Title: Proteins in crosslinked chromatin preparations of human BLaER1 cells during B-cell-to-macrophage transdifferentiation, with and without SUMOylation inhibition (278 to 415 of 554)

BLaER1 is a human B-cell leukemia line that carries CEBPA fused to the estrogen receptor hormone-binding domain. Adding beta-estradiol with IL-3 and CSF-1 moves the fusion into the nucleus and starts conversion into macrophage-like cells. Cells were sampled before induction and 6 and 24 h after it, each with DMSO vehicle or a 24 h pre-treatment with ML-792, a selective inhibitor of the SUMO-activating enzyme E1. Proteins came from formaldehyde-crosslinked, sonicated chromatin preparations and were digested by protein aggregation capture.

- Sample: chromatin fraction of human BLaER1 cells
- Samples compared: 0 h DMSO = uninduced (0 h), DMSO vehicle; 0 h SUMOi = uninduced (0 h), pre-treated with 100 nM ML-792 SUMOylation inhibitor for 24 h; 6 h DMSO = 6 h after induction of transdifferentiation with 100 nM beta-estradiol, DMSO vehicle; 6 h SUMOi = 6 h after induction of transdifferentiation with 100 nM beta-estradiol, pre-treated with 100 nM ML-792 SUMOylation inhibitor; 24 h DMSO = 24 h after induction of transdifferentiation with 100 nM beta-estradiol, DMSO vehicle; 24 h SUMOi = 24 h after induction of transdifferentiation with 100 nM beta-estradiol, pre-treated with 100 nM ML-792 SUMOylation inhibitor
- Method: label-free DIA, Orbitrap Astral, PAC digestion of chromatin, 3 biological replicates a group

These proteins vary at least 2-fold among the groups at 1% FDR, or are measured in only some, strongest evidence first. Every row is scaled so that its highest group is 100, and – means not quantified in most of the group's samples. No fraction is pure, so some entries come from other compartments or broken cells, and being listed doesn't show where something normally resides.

LRRC14B: 0 h DMSO = 61, 0 h SUMOi = 100, 6 h DMSO = 42, 6 h SUMOi = 48, 24 h DMSO = 33, 24 h SUMOi = –; RPL27: 0 h DMSO = 96, 0 h SUMOi = 100, 6 h DMSO = 84, 6 h SUMOi = 91, 24 h DMSO = 66, 24 h SUMOi = 47; ANXA5: 0 h DMSO = 54, 0 h SUMOi = 47, 6 h DMSO = 71, 6 h SUMOi = 73, 24 h DMSO = 89, 24 h SUMOi = 100; SMAP: 0 h DMSO = 44, 0 h SUMOi = 44, 6 h DMSO = 60, 6 h SUMOi = 37, 24 h DMSO = 77, 24 h SUMOi = 100; PGRMC1: 0 h DMSO = 49, 0 h SUMOi = 45, 6 h DMSO = 71, 6 h SUMOi = 60, 24 h DMSO = 69, 24 h SUMOi = 100; HSPD1: 0 h DMSO = 47, 0 h SUMOi = 51, 6 h DMSO = 70, 6 h SUMOi = 72, 24 h DMSO = 74, 24 h SUMOi = 100; RPS24: 0 h DMSO = 81, 0 h SUMOi = 85, 6 h DMSO = 82, 6 h SUMOi = 100, 24 h DMSO = 56, 24 h SUMOi = 34; BAX: 0 h DMSO = 38, 0 h SUMOi = 45, 6 h DMSO = 50, 6 h SUMOi = 59, 24 h DMSO = 68, 24 h SUMOi = 100; RPLP2: 0 h DMSO = 45, 0 h SUMOi = 47, 6 h DMSO = 73, 6 h SUMOi = 72, 24 h DMSO = 70, 24 h SUMOi = 100; SKP2: 0 h DMSO = 100, 0 h SUMOi = 63, 6 h DMSO = 84, 6 h SUMOi = 43, 24 h DMSO = 38, 24 h SUMOi = 33; RPL21: 0 h DMSO = 98, 0 h SUMOi = 100, 6 h DMSO = 88, 6 h SUMOi = 93, 24 h DMSO = 66, 24 h SUMOi = 44; SRPK1: 0 h DMSO = 92, 0 h SUMOi = 100, 6 h DMSO = 70, 6 h SUMOi = 97, 24 h DMSO = 57, 24 h SUMOi = 48; PSME2: 0 h DMSO = 45, 0 h SUMOi = 42, 6 h DMSO = 56, 6 h SUMOi = 60, 24 h DMSO = 97, 24 h SUMOi = 100; ANP32A: 0 h DMSO = 51, 0 h SUMOi = 49, 6 h DMSO = 76, 6 h SUMOi = 63, 24 h DMSO = 92, 24 h SUMOi = 100; OAT: 0 h DMSO = 47, 0 h SUMOi = 48, 6 h DMSO = 55, 6 h SUMOi = 61, 24 h DMSO = 64, 24 h SUMOi = 100; CISD2: 0 h DMSO = 59, 0 h SUMOi = 42, 6 h DMSO = 61, 6 h SUMOi = 58, 24 h DMSO = 100, 24 h SUMOi = 91; GTPBP4: 0 h DMSO = 100, 0 h SUMOi = 79, 6 h DMSO = 72, 6 h SUMOi = 59, 24 h DMSO = 43, 24 h SUMOi = 39; ARPC5L: 0 h DMSO = 43, 0 h SUMOi = 50, 6 h DMSO = 78, 6 h SUMOi = 70, 24 h DMSO = 100, 24 h SUMOi = 83; PTGES3: 0 h DMSO = 56, 0 h SUMOi = 42, 6 h DMSO = 64, 6 h SUMOi = 41, 24 h DMSO = 100, 24 h SUMOi = 70; STX6: 0 h DMSO = 40, 0 h SUMOi = 28, 6 h DMSO = 34, 6 h SUMOi = 41, 24 h DMSO = 89, 24 h SUMOi = 100; AK2: 0 h DMSO = 43, 0 h SUMOi = 49, 6 h DMSO = 74, 6 h SUMOi = 84, 24 h DMSO = 99, 24 h SUMOi = 100; R3HCC1: 0 h DMSO = 29, 0 h SUMOi = 48, 6 h DMSO = 33, 6 h SUMOi = 92, 24 h DMSO = 100, 24 h SUMOi = 72; DDX20: 0 h DMSO = 86, 0 h SUMOi = 100, 6 h DMSO = 57, 6 h SUMOi = 56, 24 h DMSO = 46, 24 h SUMOi = 41; SNAP23: 0 h DMSO = 44, 0 h SUMOi = 55, 6 h DMSO = 65, 6 h SUMOi = 67, 24 h DMSO = 97, 24 h SUMOi = 100; ATF7IP: 0 h DMSO = 34, 0 h SUMOi = 81, 6 h DMSO = 51, 6 h SUMOi = 73, 24 h DMSO = 59, 24 h SUMOi = 100; DOCK2: 0 h DMSO = 100, 0 h SUMOi = 89, 6 h DMSO = 57, 6 h SUMOi = 67, 24 h DMSO = 60, 24 h SUMOi = 44; CALU: 0 h DMSO = 37, 0 h SUMOi = 41, 6 h DMSO = 44, 6 h SUMOi = 67, 24 h DMSO = 62, 24 h SUMOi = 100; RPL28: 0 h DMSO = 91, 0 h SUMOi = 100, 6 h DMSO = 94, 6 h SUMOi = 93, 24 h DMSO = 69, 24 h SUMOi = 41; SDAD1: 0 h DMSO = 98, 0 h SUMOi = 100, 6 h DMSO = 75, 6 h SUMOi = 92, 24 h DMSO = 61, 24 h SUMOi = 38.
PPIF: 0 h DMSO = 36, 0 h SUMOi = 55, 6 h DMSO = 71, 6 h SUMOi = 89, 24 h DMSO = 81, 24 h SUMOi = 100; TOLLIP: 0 h DMSO = 29, 0 h SUMOi = 44, 6 h DMSO = 56, 6 h SUMOi = 39, 24 h DMSO = 57, 24 h SUMOi = 100; B2M: 0 h DMSO = 32, 0 h SUMOi = 56, 6 h DMSO = 39, 6 h SUMOi = –, 24 h DMSO = 86, 24 h SUMOi = 100; GOLM1: 0 h DMSO = 45, 0 h SUMOi = 34, 6 h DMSO = 50, 6 h SUMOi = 41, 24 h DMSO = 49, 24 h SUMOi = 100; MYCBP: 0 h DMSO = 47, 0 h SUMOi = 47, 6 h DMSO = 62, 6 h SUMOi = 62, 24 h DMSO = 76, 24 h SUMOi = 100; COX4I1: 0 h DMSO = 46, 0 h SUMOi = 48, 6 h DMSO = 62, 6 h SUMOi = 72, 24 h DMSO = 66, 24 h SUMOi = 100; FBL: 0 h DMSO = 100, 0 h SUMOi = 99, 6 h DMSO = 78, 6 h SUMOi = 69, 24 h DMSO = 45, 24 h SUMOi = 46; RPS19: 0 h DMSO = 51, 0 h SUMOi = 46, 6 h DMSO = 87, 6 h SUMOi = 59, 24 h DMSO = 76, 24 h SUMOi = 100; COLEC12: 0 h DMSO = –, 0 h SUMOi = –, 6 h DMSO = –, 6 h SUMOi = –, 24 h DMSO = 29, 24 h SUMOi = 100; BLVRB: 0 h DMSO = 41, 0 h SUMOi = 30, 6 h DMSO = 42, 6 h SUMOi = 31, 24 h DMSO = 100, 24 h SUMOi = 81; SH3KBP1: 0 h DMSO = 41, 0 h SUMOi = 44, 6 h DMSO = 56, 6 h SUMOi = 45, 24 h DMSO = 100, 24 h SUMOi = 66; TIMM8A: 0 h DMSO = 46, 0 h SUMOi = 42, 6 h DMSO = 88, 6 h SUMOi = 68, 24 h DMSO = 65, 24 h SUMOi = 100; ASS1: 0 h DMSO = 95, 0 h SUMOi = 100, 6 h DMSO = 54, 6 h SUMOi = 66, 24 h DMSO = 86, 24 h SUMOi = 46; GPSM1: 0 h DMSO = 82, 0 h SUMOi = 100, 6 h DMSO = 65, 6 h SUMOi = 84, 24 h DMSO = 44, 24 h SUMOi = 48; DHCR7: 0 h DMSO = 95, 0 h SUMOi = 99, 6 h DMSO = 81, 6 h SUMOi = 100, 24 h DMSO = 42, 24 h SUMOi = 38; LANCL1: 0 h DMSO = 100, 0 h SUMOi = 80, 6 h DMSO = 71, 6 h SUMOi = 62, 24 h DMSO = 59, 24 h SUMOi = 34; NASP: 0 h DMSO = 49, 0 h SUMOi = 50, 6 h DMSO = 71, 6 h SUMOi = 68, 24 h DMSO = 100, 24 h SUMOi = 88; MYO1F: 0 h DMSO = –, 0 h SUMOi = –, 6 h DMSO = –, 6 h SUMOi = –, 24 h DMSO = 100, 24 h SUMOi = 52; RPL36: 0 h DMSO = 100, 0 h SUMOi = 85, 6 h DMSO = 65, 6 h SUMOi = 79, 24 h DMSO = 59, 24 h SUMOi = 39; DCAF13: 0 h DMSO = 100, 0 h SUMOi = 99, 6 h DMSO = 62, 6 h SUMOi = 60, 24 h DMSO = 47, 24 h SUMOi = 33; PAFAH1B2: 0 h DMSO = 42, 0 h SUMOi = 45, 6 h DMSO = 87, 6 h SUMOi = 71, 24 h DMSO = 90, 24 h SUMOi = 100; THEMIS2: 0 h DMSO = –, 0 h SUMOi = –, 6 h DMSO = –, 6 h SUMOi = 33, 24 h DMSO = 99, 24 h SUMOi = 100; KCNAB2: 0 h DMSO = 62, 0 h SUMOi = 43, 6 h DMSO = 43, 6 h SUMOi = 36, 24 h DMSO = 100, 24 h SUMOi = 55; PDGFRB: 0 h DMSO = 49, 0 h SUMOi = 100, 6 h DMSO = 47, 6 h SUMOi = 75, 24 h DMSO = 34, 24 h SUMOi = 60; WDR36: 0 h DMSO = 100, 0 h SUMOi = 90, 6 h DMSO = 52, 6 h SUMOi = 54, 24 h DMSO = 41, 24 h SUMOi = 43; CDK6: 0 h DMSO = 95, 0 h SUMOi = 100, 6 h DMSO = 78, 6 h SUMOi = 80, 24 h DMSO = –, 24 h SUMOi = 35; SERPINB1: 0 h DMSO = –, 0 h SUMOi = –, 6 h DMSO = –, 6 h SUMOi = 34, 24 h DMSO = 76, 24 h SUMOi = 100; MAP1LC3B2/MAP1LC3B: 0 h DMSO = 55, 0 h SUMOi = 60, 6 h DMSO = 100, 6 h SUMOi = 95, 24 h DMSO = 37, 24 h SUMOi = 77; TRIM72: 0 h DMSO = 85, 0 h SUMOi = 100, 6 h DMSO = 70, 6 h SUMOi = 92, 24 h DMSO = 39, 24 h SUMOi = 46.
BSG: 0 h DMSO = 45, 0 h SUMOi = 44, 6 h DMSO = 79, 6 h SUMOi = 79, 24 h DMSO = 67, 24 h SUMOi = 100; RP2: 0 h DMSO = 34, 0 h SUMOi = 42, 6 h DMSO = 47, 6 h SUMOi = 47, 24 h DMSO = 100, 24 h SUMOi = 53; HPCAL1: 0 h DMSO = 32, 0 h SUMOi = 41, 6 h DMSO = 42, 6 h SUMOi = 47, 24 h DMSO = 100, 24 h SUMOi = 67; SMAD3: 0 h DMSO = 39, 0 h SUMOi = 49, 6 h DMSO = 54, 6 h SUMOi = 68, 24 h DMSO = 100, 24 h SUMOi = 100; NDE1: 0 h DMSO = 39, 0 h SUMOi = 30, 6 h DMSO = 44, 6 h SUMOi = 61, 24 h DMSO = 100, 24 h SUMOi = 74; PRKDC: 0 h DMSO = 100, 0 h SUMOi = 98, 6 h DMSO = 59, 6 h SUMOi = 59, 24 h DMSO = 60, 24 h SUMOi = 47; IRF4: 0 h DMSO = 80, 0 h SUMOi = 100, 6 h DMSO = 93, 6 h SUMOi = 85, 24 h DMSO = 33, 24 h SUMOi = –; RASGRP2: 0 h DMSO = 100, 0 h SUMOi = 81, 6 h DMSO = 50, 6 h SUMOi = 74, 24 h DMSO = 72, 24 h SUMOi = 31; ABCF2: 0 h DMSO = 100, 0 h SUMOi = 90, 6 h DMSO = 81, 6 h SUMOi = 71, 24 h DMSO = 47, 24 h SUMOi = 39; MZB1: 0 h DMSO = 41, 0 h SUMOi = 68, 6 h DMSO = 60, 6 h SUMOi = 100, 24 h DMSO = 41, 24 h SUMOi = 75; ZNF512: 0 h DMSO = 94, 0 h SUMOi = 100, 6 h DMSO = 79, 6 h SUMOi = 64, 24 h DMSO = 50, 24 h SUMOi = 46; GNL2: 0 h DMSO = 100, 0 h SUMOi = 97, 6 h DMSO = 99, 6 h SUMOi = 75, 24 h DMSO = 42, 24 h SUMOi = 39; PLIN3: 0 h DMSO = 44, 0 h SUMOi = 53, 6 h DMSO = 66, 6 h SUMOi = 70, 24 h DMSO = 91, 24 h SUMOi = 100; PSD3: 0 h DMSO = 100, 0 h SUMOi = 70, 6 h DMSO = 57, 6 h SUMOi = 52, 24 h DMSO = 67, 24 h SUMOi = 32; TMPO: 0 h DMSO = 44, 0 h SUMOi = 48, 6 h DMSO = 54, 6 h SUMOi = 56, 24 h DMSO = 61, 24 h SUMOi = 100; CANX: 0 h DMSO = 50, 0 h SUMOi = 54, 6 h DMSO = 70, 6 h SUMOi = 78, 24 h DMSO = 79, 24 h SUMOi = 100; LRRC8C: 0 h DMSO = 42, 0 h SUMOi = 43, 6 h DMSO = 50, 6 h SUMOi = 49, 24 h DMSO = 100, 24 h SUMOi = 79; ERP44: 0 h DMSO = 48, 0 h SUMOi = 51, 6 h DMSO = 67, 6 h SUMOi = 83, 24 h DMSO = 76, 24 h SUMOi = 100; ADD3: 0 h DMSO = 47, 0 h SUMOi = 47, 6 h DMSO = 44, 6 h SUMOi = 55, 24 h DMSO = 75, 24 h SUMOi = 100; RAD23B: 0 h DMSO = 56, 0 h SUMOi = 48, 6 h DMSO = 69, 6 h SUMOi = 74, 24 h DMSO = 100, 24 h SUMOi = 98; GLO1: 0 h DMSO = 53, 0 h SUMOi = 47, 6 h DMSO = 59, 6 h SUMOi = 74, 24 h DMSO = 100, 24 h SUMOi = 95; CAST: 0 h DMSO = 43, 0 h SUMOi = 44, 6 h DMSO = 61, 6 h SUMOi = 55, 24 h DMSO = 100, 24 h SUMOi = 95; RASSF5: 0 h DMSO = 100, 0 h SUMOi = 79, 6 h DMSO = 66, 6 h SUMOi = 60, 24 h DMSO = 60, 24 h SUMOi = 35; TBL1XR1: 0 h DMSO = 100, 0 h SUMOi = 86, 6 h DMSO = 80, 6 h SUMOi = 62, 24 h DMSO = 49, 24 h SUMOi = 66; QKI: 0 h DMSO = 42, 0 h SUMOi = 49, 6 h DMSO = 60, 6 h SUMOi = 56, 24 h DMSO = 90, 24 h SUMOi = 100; TXNDC17: 0 h DMSO = 46, 0 h SUMOi = 65, 6 h DMSO = 61, 6 h SUMOi = 74, 24 h DMSO = 82, 24 h SUMOi = 100; MBNL3: 0 h DMSO = 33, 0 h SUMOi = 36, 6 h DMSO = 69, 6 h SUMOi = 59, 24 h DMSO = 100, 24 h SUMOi = 96; NUP160: 0 h DMSO = 100, 0 h SUMOi = 76, 6 h DMSO = 45, 6 h SUMOi = 46, 24 h DMSO = 52, 24 h SUMOi = 40; SEC61A1: 0 h DMSO = 87, 0 h SUMOi = 100, 6 h DMSO = 60, 6 h SUMOi = 68, 24 h DMSO = 54, 24 h SUMOi = 42.
SLX9: 0 h DMSO = 100, 0 h SUMOi = 64, 6 h DMSO = 77, 6 h SUMOi = 66, 24 h DMSO = 34, 24 h SUMOi = 54; ADISSP: 0 h DMSO = 43, 0 h SUMOi = 59, 6 h DMSO = 62, 6 h SUMOi = 75, 24 h DMSO = 100, 24 h SUMOi = 74; DCAF7: 0 h DMSO = 100, 0 h SUMOi = 88, 6 h DMSO = 73, 6 h SUMOi = 69, 24 h DMSO = 54, 24 h SUMOi = 39; TELO2: 0 h DMSO = 100, 0 h SUMOi = 83, 6 h DMSO = 73, 6 h SUMOi = 84, 24 h DMSO = 47, 24 h SUMOi = 45; TXN: 0 h DMSO = 46, 0 h SUMOi = 45, 6 h DMSO = 64, 6 h SUMOi = 54, 24 h DMSO = 71, 24 h SUMOi = 100; NUP155: 0 h DMSO = 95, 0 h SUMOi = 100, 6 h DMSO = 72, 6 h SUMOi = 54, 24 h DMSO = 52, 24 h SUMOi = 45; SLIRP: 0 h DMSO = 53, 0 h SUMOi = 46, 6 h DMSO = 89, 6 h SUMOi = 67, 24 h DMSO = 64, 24 h SUMOi = 100; RPL17: 0 h DMSO = 91, 0 h SUMOi = 100, 6 h DMSO = 80, 6 h SUMOi = 88, 24 h DMSO = 49, 24 h SUMOi = 48; SQOR: 0 h DMSO = –, 0 h SUMOi = –, 6 h DMSO = –, 6 h SUMOi = –, 24 h DMSO = 100, 24 h SUMOi = 31; GSTP1: 0 h DMSO = 48, 0 h SUMOi = 65, 6 h DMSO = 79, 6 h SUMOi = 72, 24 h DMSO = 100, 24 h SUMOi = 86; ATP5F1D: 0 h DMSO = 44, 0 h SUMOi = 49, 6 h DMSO = 75, 6 h SUMOi = 75, 24 h DMSO = 84, 24 h SUMOi = 100; NUP50: 0 h DMSO = 46, 0 h SUMOi = 47, 6 h DMSO = 53, 6 h SUMOi = 62, 24 h DMSO = 70, 24 h SUMOi = 100; NDUFA9: 0 h DMSO = 93, 0 h SUMOi = 100, 6 h DMSO = 56, 6 h SUMOi = 74, 24 h DMSO = 54, 24 h SUMOi = 48; MRPS6: 0 h DMSO = 43, 0 h SUMOi = 40, 6 h DMSO = 58, 6 h SUMOi = 51, 24 h DMSO = 59, 24 h SUMOi = 100; CHMP1A: 0 h DMSO = 47, 0 h SUMOi = 43, 6 h DMSO = 65, 6 h SUMOi = 67, 24 h DMSO = 100, 24 h SUMOi = 98; PRKCE: 0 h DMSO = 89, 0 h SUMOi = 100, 6 h DMSO = 43, 6 h SUMOi = 49, 24 h DMSO = 32, 24 h SUMOi = –; GALNT2: 0 h DMSO = 100, 0 h SUMOi = 88, 6 h DMSO = 86, 6 h SUMOi = 72, 24 h DMSO = 39, 24 h SUMOi = 46; SMAP1: 0 h DMSO = 95, 0 h SUMOi = 100, 6 h DMSO = 74, 6 h SUMOi = 77, 24 h DMSO = 59, 24 h SUMOi = 45; CSNK1A1: 0 h DMSO = 80, 0 h SUMOi = 100, 6 h DMSO = 61, 6 h SUMOi = 82, 24 h DMSO = 78, 24 h SUMOi = 49; ZNF207: 0 h DMSO = 44, 0 h SUMOi = 52, 6 h DMSO = 70, 6 h SUMOi = 65, 24 h DMSO = 69, 24 h SUMOi = 100; XPNPEP3: 0 h DMSO = 32, 0 h SUMOi = 60, 6 h DMSO = 62, 6 h SUMOi = 44, 24 h DMSO = 100, 24 h SUMOi = 84; TEX10: 0 h DMSO = 100, 0 h SUMOi = 100, 6 h DMSO = 70, 6 h SUMOi = 63, 24 h DMSO = 47, 24 h SUMOi = 42; RAB9A: 0 h DMSO = 62, 0 h SUMOi = 100, 6 h DMSO = 41, 6 h SUMOi = 70, 24 h DMSO = 33, 24 h SUMOi = –; TRAM1: 0 h DMSO = 89, 0 h SUMOi = 100, 6 h DMSO = 35, 6 h SUMOi = 74, 24 h DMSO = 62, 24 h SUMOi = 43; GEMIN4: 0 h DMSO = 89, 0 h SUMOi = 100, 6 h DMSO = 57, 6 h SUMOi = 67, 24 h DMSO = 59, 24 h SUMOi = 38; RPL36A: 0 h DMSO = 95, 0 h SUMOi = 100, 6 h DMSO = 69, 6 h SUMOi = 87, 24 h DMSO = 69, 24 h SUMOi = 49; UBE2S: 0 h DMSO = 68, 0 h SUMOi = 68, 6 h DMSO = 100, 6 h SUMOi = 78, 24 h DMSO = 44, 24 h SUMOi = 58; SGTA: 0 h DMSO = 44, 0 h SUMOi = 55, 6 h DMSO = 65, 6 h SUMOi = 63, 24 h DMSO = 89, 24 h SUMOi = 100; ERP29: 0 h DMSO = 50, 0 h SUMOi = 51, 6 h DMSO = 96, 6 h SUMOi = 85, 24 h DMSO = 97, 24 h SUMOi = 100.
IMPA1: 0 h DMSO = 53, 0 h SUMOi = 45, 6 h DMSO = 79, 6 h SUMOi = 77, 24 h DMSO = 87, 24 h SUMOi = 100; PPP3R1: 0 h DMSO = 58, 0 h SUMOi = 37, 6 h DMSO = 61, 6 h SUMOi = 73, 24 h DMSO = 100, 24 h SUMOi = 98; NAT10: 0 h DMSO = 100, 0 h SUMOi = 93, 6 h DMSO = 68, 6 h SUMOi = 58, 24 h DMSO = 47, 24 h SUMOi = 46; MARCKS: 0 h DMSO = 36, 0 h SUMOi = 51, 6 h DMSO = 60, 6 h SUMOi = 73, 24 h DMSO = 77, 24 h SUMOi = 100; NDUFA2: 0 h DMSO = 48, 0 h SUMOi = 60, 6 h DMSO = 73, 6 h SUMOi = 71, 24 h DMSO = 83, 24 h SUMOi = 100; YWHAB: 0 h DMSO = 49, 0 h SUMOi = 55, 6 h DMSO = 64, 6 h SUMOi = 65, 24 h DMSO = 94, 24 h SUMOi = 100; PLCG2: 0 h DMSO = 95, 0 h SUMOi = 100, 6 h DMSO = 76, 6 h SUMOi = 91, 24 h DMSO = 89, 24 h SUMOi = 38; PPP3CA: 0 h DMSO = 50, 0 h SUMOi = 47, 6 h DMSO = 53, 6 h SUMOi = 63, 24 h DMSO = 100, 24 h SUMOi = 67; ACYP1: 0 h DMSO = 34, 0 h SUMOi = 39, 6 h DMSO = 45, 6 h SUMOi = 54, 24 h DMSO = 65, 24 h SUMOi = 100; NCKAP1L: 0 h DMSO = 86, 0 h SUMOi = 100, 6 h DMSO = 55, 6 h SUMOi = 65, 24 h DMSO = 55, 24 h SUMOi = 39; SNRNP40: 0 h DMSO = 100, 0 h SUMOi = 90, 6 h DMSO = 50, 6 h SUMOi = 54, 24 h DMSO = 59, 24 h SUMOi = 46; TXNDC12: 0 h DMSO = 45, 0 h SUMOi = 49, 6 h DMSO = 76, 6 h SUMOi = 83, 24 h DMSO = 74, 24 h SUMOi = 100; HMGB2: 0 h DMSO = 49, 0 h SUMOi = 54, 6 h DMSO = 54, 6 h SUMOi = 52, 24 h DMSO = 88, 24 h SUMOi = 100; SH3GL1: 0 h DMSO = 47, 0 h SUMOi = 53, 6 h DMSO = 73, 6 h SUMOi = 68, 24 h DMSO = 100, 24 h SUMOi = 98; MRPL11: 0 h DMSO = 49, 0 h SUMOi = 48, 6 h DMSO = 79, 6 h SUMOi = 67, 24 h DMSO = 79, 24 h SUMOi = 100; NOL11: 0 h DMSO = 100, 0 h SUMOi = 81, 6 h DMSO = 76, 6 h SUMOi = 68, 24 h DMSO = 41, 24 h SUMOi = 42; AGFG1: 0 h DMSO = 68, 0 h SUMOi = 49, 6 h DMSO = 88, 6 h SUMOi = 77, 24 h DMSO = 100, 24 h SUMOi = 89; CKAP4: 0 h DMSO = 42, 0 h SUMOi = 47, 6 h DMSO = 54, 6 h SUMOi = 67, 24 h DMSO = 56, 24 h SUMOi = 100; MAGED1: 0 h DMSO = 92, 0 h SUMOi = 100, 6 h DMSO = 81, 6 h SUMOi = 58, 24 h DMSO = 42, 24 h SUMOi = 40; IARS1: 0 h DMSO = 93, 0 h SUMOi = 100, 6 h DMSO = 69, 6 h SUMOi = 74, 24 h DMSO = 55, 24 h SUMOi = 48; CDK5: 0 h DMSO = 100, 0 h SUMOi = 98, 6 h DMSO = 75, 6 h SUMOi = 75, 24 h DMSO = 53, 24 h SUMOi = 37; SEPHS1: 0 h DMSO = 42, 0 h SUMOi = 48, 6 h DMSO = 58, 6 h SUMOi = 71, 24 h DMSO = 80, 24 h SUMOi = 100.